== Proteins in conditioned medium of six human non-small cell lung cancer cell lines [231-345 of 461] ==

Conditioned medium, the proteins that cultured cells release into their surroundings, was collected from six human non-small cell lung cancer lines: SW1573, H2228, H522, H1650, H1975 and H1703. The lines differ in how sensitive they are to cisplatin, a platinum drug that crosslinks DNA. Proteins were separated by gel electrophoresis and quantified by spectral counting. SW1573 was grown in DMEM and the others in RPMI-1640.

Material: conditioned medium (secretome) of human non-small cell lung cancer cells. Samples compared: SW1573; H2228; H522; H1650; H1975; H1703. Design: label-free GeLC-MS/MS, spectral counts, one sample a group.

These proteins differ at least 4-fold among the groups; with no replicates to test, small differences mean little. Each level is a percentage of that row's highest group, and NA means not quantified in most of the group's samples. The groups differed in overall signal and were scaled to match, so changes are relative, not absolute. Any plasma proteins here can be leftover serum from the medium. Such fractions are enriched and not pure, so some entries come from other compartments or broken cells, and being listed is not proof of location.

- GLA, Alpha-galactosidase A; SW1573 = 100, H2228 = 42, H522 = 56, H1650 = 9, H1975 = 47, H1703 = 91
- GPC4, Glypican-4; SW1573 = 100, H2228 = 28, H522 = 4, H1650 = NA, H1975 = NA, H1703 = NA
- ALCAM, CD166 antigen; SW1573 = 100, H2228 = 80, H522 = NA, H1650 = 19, H1975 = 62, H1703 = 23
- EXTL2, Exostosin-like 2; SW1573 = 63, H2228 = 9, H522 = 100, H1650 = 28, H1975 = 26, H1703 = NA
- ATP5F1B, ATP synthase F(1) complex subunit beta, mitochondrial; SW1573 = 44, H2228 = 5, H522 = 100, H1650 = 19, H1975 = NA, H1703 = 91
- LCN2, Neutrophil gelatinase-associated lipocalin; SW1573 = NA, H2228 = 100, H522 = NA, H1650 = 9, H1975 = 16, H1703 = NA
- MVP, Major vault protein; SW1573 = NA, H2228 = 100, H522 = NA, H1650 = NA, H1975 = 16, H1703 = NA
- SMC3, Structural maintenance of chromosomes protein 3; SW1573 = 25, H2228 = 38, H522 = 97, H1650 = 19, H1975 = 100, H1703 = 69
- LTBP1, Latent-transforming growth factor beta-binding protein 1; SW1573 = NA, H2228 = NA, H522 = 9, H1650 = NA, H1975 = 100, H1703 = NA
- MAN2B1, Lysosomal alpha-mannosidase; SW1573 = 25, H2228 = 24, H522 = 4, H1650 = NA, H1975 = 100, H1703 = NA
- CCDC124, Coiled-coil domain-containing protein 124; SW1573 = 32, H2228 = 10, H522 = 35, H1650 = 66, H1975 = 100, H1703 = 17
- USP5, Ubiquitin carboxyl-terminal hydrolase 5; SW1573 = 13, H2228 = 29, H522 = 31, H1650 = NA, H1975 = 5, H1703 = 100
- ENAH, Protein enabled homolog; SW1573 = NA, H2228 = NA, H522 = 100, H1650 = NA, H1975 = 27, H1703 = 18
- S100A6, Protein S100-A6; SW1573 = 7, H2228 = 100, H522 = NA, H1650 = 89, H1975 = 66, H1703 = 24
- NEU1, Sialidase-1; SW1573 = 100, H2228 = 55, H522 = 42, H1650 = 10, H1975 = 50, H1703 = 24
- PSMC2, 26S proteasome regulatory subunit 7; SW1573 = 100, H2228 = 20, H522 = 32, H1650 = 50, H1975 = 11, H1703 = 48
- QSOX2, Sulfhydryl oxidase 2; SW1573 = 100, H2228 = 25, H522 = 14, H1650 = 10, H1975 = NA, H1703 = NA
- CTSL, Procathepsin L; SW1573 = 100, H2228 = 90, H522 = 18, H1650 = 50, H1975 = 55, H1703 = 91
- MMP1, Interstitial collagenase; SW1573 = 74, H2228 = NA, H522 = NA, H1650 = 70, H1975 = 100, H1703 = 18
- DSG2, Desmoglein-2; SW1573 = NA, H2228 = 81, H522 = NA, H1650 = 100, H1975 = 39, H1703 = 24
- GDA, Guanine deaminase; SW1573 = NA, H2228 = 15, H522 = NA, H1650 = 100, H1975 = NA, H1703 = NA
- PDLIM1, PDZ and LIM domain protein 1; SW1573 = 20, H2228 = 51, H522 = NA, H1650 = 100, H1975 = 61, H1703 = 49
- MMP2, 72 kDa type IV collagenase; SW1573 = NA, H2228 = 91, H522 = 5, H1650 = 100, H1975 = NA, H1703 = NA
- L1CAM, Neural cell adhesion molecule L1; SW1573 = 7, H2228 = NA, H522 = 100, H1650 = NA, H1975 = 6, H1703 = NA
- PARP1, Poly [ADP-ribose] polymerase 1; SW1573 = 7, H2228 = 83, H522 = 100, H1650 = NA, H1975 = 86, H1703 = 50
- EFTUD2, 116 kDa U5 small nuclear ribonucleoprotein component; SW1573 = 14, H2228 = NA, H522 = 81, H1650 = 41, H1975 = 80, H1703 = 100
- PSME2, Proteasome activator complex subunit 2; SW1573 = 28, H2228 = 67, H522 = 48, H1650 = 20, H1975 = 97, H1703 = 100
- RARS1, Arginine--tRNA ligase, cytoplasmic; SW1573 = 7, H2228 = 100, H522 = 53, H1650 = 31, H1975 = 64, H1703 = 83
- ME1, NADP-dependent malic enzyme; SW1573 = NA, H2228 = 100, H522 = NA, H1650 = 21, H1975 = 35, H1703 = NA
- PITPNB, Phosphatidylinositol transfer protein beta isoform; SW1573 = 50, H2228 = 48, H522 = 54, H1650 = 21, H1975 = 100, H1703 = 64
- LFNG, Beta-1,3-N-acetylglucosaminyltransferase lunatic fringe; SW1573 = 42, H2228 = 75, H522 = 5, H1650 = NA, H1975 = 100, H1703 = NA
- IMPDH2, Inosine-5'-monophosphate dehydrogenase 2; SW1573 = 35, H2228 = 16, H522 = 83, H1650 = 11, H1975 = 100, H1703 = 58
- P3H1, Prolyl 3-hydroxylase 1; SW1573 = 100, H2228 = 16, H522 = 45, H1650 = 42, H1975 = 12, H1703 = 58
- CANT1, Soluble calcium-activated nucleotidase 1; SW1573 = 100, H2228 = 38, H522 = 84, H1650 = 11, H1975 = NA, H1703 = 91
- CTSH, Pro-cathepsin H; SW1573 = 100, H2228 = 54, H522 = 5, H1650 = 11, H1975 = NA, H1703 = NA
- PPME1, Protein phosphatase methylesterase 1; SW1573 = 100, H2228 = 59, H522 = 45, H1650 = NA, H1975 = 18, H1703 = 13
- COL18A1, Collagen alpha-1(XVIII) chain; SW1573 = 100, H2228 = 54, H522 = 84, H1650 = NA, H1975 = 6, H1703 = 13
- GALNS, N-acetylgalactosamine-6-sulfatase; SW1573 = 100, H2228 = 48, H522 = 15, H1650 = 42, H1975 = 42, H1703 = 6
- SF3B1, Splicing factor 3B subunit 1; SW1573 = 58, H2228 = 22, H522 = 100, H1650 = 21, H1975 = 36, H1703 = 52
- MGAT5, Alpha-1,6-mannosylglycoprotein 6-beta-N-acetylglucosaminyltransferase A; SW1573 = NA, H2228 = 5, H522 = 100, H1650 = NA, H1975 = 6, H1703 = 13
- CD9, CD9 antigen; SW1573 = 7, H2228 = 61, H522 = 10, H1650 = 11, H1975 = 6, H1703 = 100
- RECQL, ATP-dependent DNA helicase Q1; SW1573 = NA, H2228 = 22, H522 = NA, H1650 = NA, H1975 = 6, H1703 = 100
- ETF1, Eukaryotic peptide chain release factor subunit 1; SW1573 = 44, H2228 = 100, H522 = 92, H1650 = 22, H1975 = 55, H1703 = 94
- ACAT2, Acetyl-CoA acetyltransferase, cytosolic; SW1573 = 74, H2228 = 100, H522 = 67, H1650 = 55, H1975 = 25, H1703 = 60
- CST6, Cystatin-M; SW1573 = 7, H2228 = 100, H522 = NA, H1650 = 55, H1975 = 25, H1703 = NA
- IDE, Insulin-degrading enzyme; SW1573 = 15, H2228 = 11, H522 = 93, H1650 = 100, H1975 = 99, H1703 = 68
- CRABP2, Cellular retinoic acid-binding protein 2; SW1573 = NA, H2228 = 56, H522 = NA, H1650 = 100, H1975 = 25, H1703 = 7
- GNS, N-acetylglucosamine-6-sulfatase; SW1573 = 67, H2228 = 79, H522 = NA, H1650 = 100, H1975 = 74, H1703 = 14
- NSFL1C, NSFL1 cofactor p47; SW1573 = 37, H2228 = 22, H522 = 57, H1650 = 100, H1975 = 74, H1703 = 54
- ECH1, Delta(3,5)-Delta(2,4)-dienoyl-CoA isomerase, mitochondrial; SW1573 = NA, H2228 = 6, H522 = 52, H1650 = 100, H1975 = NA, H1703 = 41
- SPAG9, C-Jun-amino-terminal kinase-interacting protein 4; SW1573 = NA, H2228 = 17, H522 = 73, H1650 = 22, H1975 = 100, H1703 = 68
- SBDS, Ribosome maturation protein SBDS; SW1573 = 23, H2228 = 45, H522 = 42, H1650 = NA, H1975 = 100, H1703 = 41
- IGFBP6, Insulin-like growth factor-binding protein 6; SW1573 = NA, H2228 = 85, H522 = 5, H1650 = NA, H1975 = 100, H1703 = NA
- JAG1, Protein jagged-1; SW1573 = 8, H2228 = NA, H522 = NA, H1650 = NA, H1975 = 100, H1703 = NA
- MTHFD1, C-1-tetrahydrofolate synthase, cytoplasmic; SW1573 = 15, H2228 = 57, H522 = 16, H1650 = NA, H1975 = 100, H1703 = 41
- SARS1, Serine--tRNA ligase, cytoplasmic; SW1573 = 8, H2228 = NA, H522 = 100, H1650 = 11, H1975 = 6, H1703 = 48
- PLA2G15, Lysosomal phospholipase A and acyltransferase; SW1573 = 100, H2228 = 40, H522 = NA, H1650 = 34, H1975 = 19, H1703 = 7
- EDF1, Endothelial differentiation-related factor 1; SW1573 = 100, H2228 = 69, H522 = 21, H1650 = 46, H1975 = 58, H1703 = 56
- PCOLCE2, Procollagen C-endopeptidase enhancer 2; SW1573 = 100, H2228 = 35, H522 = 32, H1650 = 57, H1975 = 19, H1703 = 56
- AHNAK2, Protein AHNAK2; SW1573 = NA, H2228 = 100, H522 = NA, H1650 = NA, H1975 = 84, H1703 = 7
- SERPINB1, Leukocyte elastase inhibitor; SW1573 = 8, H2228 = 100, H522 = NA, H1650 = 35, H1975 = 78, H1703 = NA
- FAH, Fumarylacetoacetase; SW1573 = 16, H2228 = 100, H522 = 54, H1650 = 35, H1975 = 65, H1703 = 35
- CLIC4, Chloride intracellular channel protein 4; SW1573 = 23, H2228 = 100, H522 = 76, H1650 = 35, H1975 = 52, H1703 = 71
- SDCBP, Syntenin-1; SW1573 = 24, H2228 = 71, H522 = 60, H1650 = 23, H1975 = 20, H1703 = 100
- RPS16, Small ribosomal subunit protein uS9; SW1573 = 47, H2228 = 65, H522 = 55, H1650 = 12, H1975 = 52, H1703 = 100
- LNPEP, Leucyl-cystinyl aminopeptidase; SW1573 = NA, H2228 = 30, H522 = 16, H1650 = NA, H1975 = 46, H1703 = 100
- TGOLN2, Trans-Golgi network integral membrane protein 2; SW1573 = 71, H2228 = NA, H522 = 5, H1650 = NA, H1975 = NA, H1703 = 100
- EIF4A3, Eukaryotic initiation factor 4A-III; SW1573 = 24, H2228 = 36, H522 = 60, H1650 = NA, H1975 = 13, H1703 = 100
- ALDH7A1, Alpha-aminoadipic semialdehyde dehydrogenase; SW1573 = 8, H2228 = 12, H522 = 100, H1650 = NA, H1975 = 7, H1703 = NA
- EIF3M, Eukaryotic translation initiation factor 3 subunit M; SW1573 = 16, H2228 = 60, H522 = 67, H1650 = NA, H1975 = 100, H1703 = 36
- IFI30, Gamma-interferon-inducible lysosomal thiol reductase; SW1573 = NA, H2228 = 24, H522 = 17, H1650 = 24, H1975 = 100, H1703 = 22
- PPM1G, Protein phosphatase 1G; SW1573 = 32, H2228 = 12, H522 = 50, H1650 = 36, H1975 = 100, H1703 = 44
- GSPT1, Eukaryotic peptide chain release factor GTP-binding subunit ERF3A; SW1573 = 8, H2228 = 48, H522 = 33, H1650 = NA, H1975 = 100, H1703 = 7
- ALDOC, Fructose-bisphosphate aldolase C; SW1573 = 24, H2228 = 48, H522 = 17, H1650 = 48, H1975 = 100, H1703 = 36
- PUF60, Poly(U)-binding-splicing factor PUF60; SW1573 = 8, H2228 = 36, H522 = 61, H1650 = 12, H1975 = 100, H1703 = 29
- FBLN2, Fibulin-2; SW1573 = NA, H2228 = 6, H522 = NA, H1650 = NA, H1975 = 100, H1703 = NA
- EIF3L, Eukaryotic translation initiation factor 3 subunit L; SW1573 = 48, H2228 = 72, H522 = 89, H1650 = 12, H1975 = 100, H1703 = 95
- BPNT1, 3'(2'),5'-bisphosphate nucleotidase 1; SW1573 = 8, H2228 = 84, H522 = 83, H1650 = 60, H1975 = 100, H1703 = 44
- MCM4, DNA replication licensing factor MCM4; SW1573 = 48, H2228 = 36, H522 = 95, H1650 = 24, H1975 = 100, H1703 = 80
- SEC24C, Protein transport protein Sec24C; SW1573 = 8, H2228 = 24, H522 = 50, H1650 = NA, H1975 = 100, H1703 = 87
- PDXK, Pyridoxal kinase; SW1573 = 8, H2228 = 100, H522 = 40, H1650 = 62, H1975 = 55, H1703 = 15
- AIMP1, Aminoacyl tRNA synthase complex-interacting multifunctional protein 1; SW1573 = NA, H2228 = 100, H522 = 6, H1650 = 12, H1975 = 41, H1703 = 45
- CNN2, Calponin-2; SW1573 = 58, H2228 = 100, H522 = 52, H1650 = 12, H1975 = 97, H1703 = 75
- QPCT, Glutaminyl-peptide cyclotransferase; SW1573 = 100, H2228 = 13, H522 = 40, H1650 = NA, H1975 = NA, H1703 = 8
- PSMC3, 26S proteasome regulatory subunit 6A; SW1573 = 100, H2228 = 63, H522 = 52, H1650 = 12, H1975 = 42, H1703 = 45
- POGLUT3, Protein O-glucosyltransferase 3; SW1573 = 100, H2228 = 13, H522 = 6, H1650 = 12, H1975 = NA, H1703 = NA
- EXT1, Exostosin-1; SW1573 = 100, H2228 = 31, H522 = 17, H1650 = 12, H1975 = 14, H1703 = NA
- JPT2, Jupiter microtubule associated homolog 2; SW1573 = 92, H2228 = 51, H522 = 29, H1650 = 100, H1975 = 35, H1703 = 23
- KLK6, Kallikrein-6; SW1573 = NA, H2228 = 13, H522 = NA, H1650 = 100, H1975 = 77, H1703 = NA
- FLNC, Filamin-C; SW1573 = NA, H2228 = 6, H522 = NA, H1650 = 100, H1975 = NA, H1703 = NA
- VARS1, Valine--tRNA ligase; SW1573 = 8, H2228 = 19, H522 = 35, H1650 = NA, H1975 = 56, H1703 = 100
- TUBB3, Tubulin beta-3 chain; SW1573 = 34, H2228 = 6, H522 = 100, H1650 = 13, H1975 = 78, H1703 = 46
- YBX1, Y-box-binding protein 1; SW1573 = 68, H2228 = 32, H522 = 100, H1650 = 13, H1975 = 14, H1703 = 69
- SORD, Sorbitol dehydrogenase; SW1573 = 68, H2228 = 51, H522 = 100, H1650 = 13, H1975 = 85, H1703 = 54
- DCPS, m7GpppX diphosphatase; SW1573 = NA, H2228 = 51, H522 = 100, H1650 = 63, H1975 = 49, H1703 = 23
- OAF, Out at first protein homolog; SW1573 = 26, H2228 = 32, H522 = 24, H1650 = 13, H1975 = 100, H1703 = 23
- SERPINA5, Plasma serine protease inhibitor; SW1573 = NA, H2228 = 19, H522 = NA, H1650 = NA, H1975 = 100, H1703 = NA
- CSRP1, Cysteine and glycine-rich protein 1; SW1573 = 9, H2228 = 100, H522 = 12, H1650 = 92, H1975 = 52, H1703 = 64
- IDI1, Isopentenyl-diphosphate Delta-isomerase 1; SW1573 = 44, H2228 = 100, H522 = 43, H1650 = NA, H1975 = 7, H1703 = 40
- RRM2, Ribonucleoside-diphosphate reductase subunit M2; SW1573 = NA, H2228 = NA, H522 = 100, H1650 = NA, H1975 = 7, H1703 = 16
- USP9X, Ubiquitin carboxyl-terminal hydrolase 9X; SW1573 = 18, H2228 = 34, H522 = 100, H1650 = 27, H1975 = 75, H1703 = NA
- YARS1, Tyrosine--tRNA ligase, cytoplasmic; SW1573 = 18, H2228 = 34, H522 = 100, H1650 = NA, H1975 = 90, H1703 = 25
- MCM3, DNA replication licensing factor MCM3; SW1573 = 9, H2228 = 14, H522 = 100, H1650 = NA, H1975 = 67, H1703 = 90
- SIL1, Nucleotide exchange factor SIL1; SW1573 = 100, H2228 = 41, H522 = 13, H1650 = NA, H1975 = 23, H1703 = NA
- ESD, S-formylglutathione hydrolase; SW1573 = 100, H2228 = 62, H522 = 38, H1650 = 14, H1975 = 8, H1703 = 58
- SUMF2, Inactive C-alpha-formylglycine-generating enzyme 2; SW1573 = 100, H2228 = 41, H522 = 13, H1650 = 41, H1975 = 60, H1703 = 41
- PSMD13, 26S proteasome non-ATPase regulatory subunit 13; SW1573 = 100, H2228 = 75, H522 = 88, H1650 = 68, H1975 = 91, H1703 = 25
- PSMD9, 26S proteasome non-ATPase regulatory subunit 9; SW1573 = 100, H2228 = 62, H522 = 44, H1650 = 14, H1975 = 60, H1703 = 49
- FHL2, Four and a half LIM domains protein 2; SW1573 = 100, H2228 = 55, H522 = NA, H1650 = 95, H1975 = NA, H1703 = 25
- OLFM1, Noelin; SW1573 = NA, H2228 = 14, H522 = 32, H1650 = 14, H1975 = NA, H1703 = 100
- SEC23A, Protein transport protein Sec23A; SW1573 = 9, H2228 = 62, H522 = 76, H1650 = 82, H1975 = 69, H1703 = 100
- IMPA1, Inositol monophosphatase 1; SW1573 = 9, H2228 = 21, H522 = 70, H1650 = 41, H1975 = 23, H1703 = 100
- SF3A1, Splicing factor 3A subunit 1; SW1573 = 64, H2228 = 55, H522 = 89, H1650 = 14, H1975 = 84, H1703 = 100
- LMNB2, Lamin-B2; SW1573 = 37, H2228 = 84, H522 = 90, H1650 = NA, H1975 = 100, H1703 = 8
- ADSS2, Adenylosuccinate synthetase isozyme 2; SW1573 = 28, H2228 = 77, H522 = 58, H1650 = 14, H1975 = 100, H1703 = 59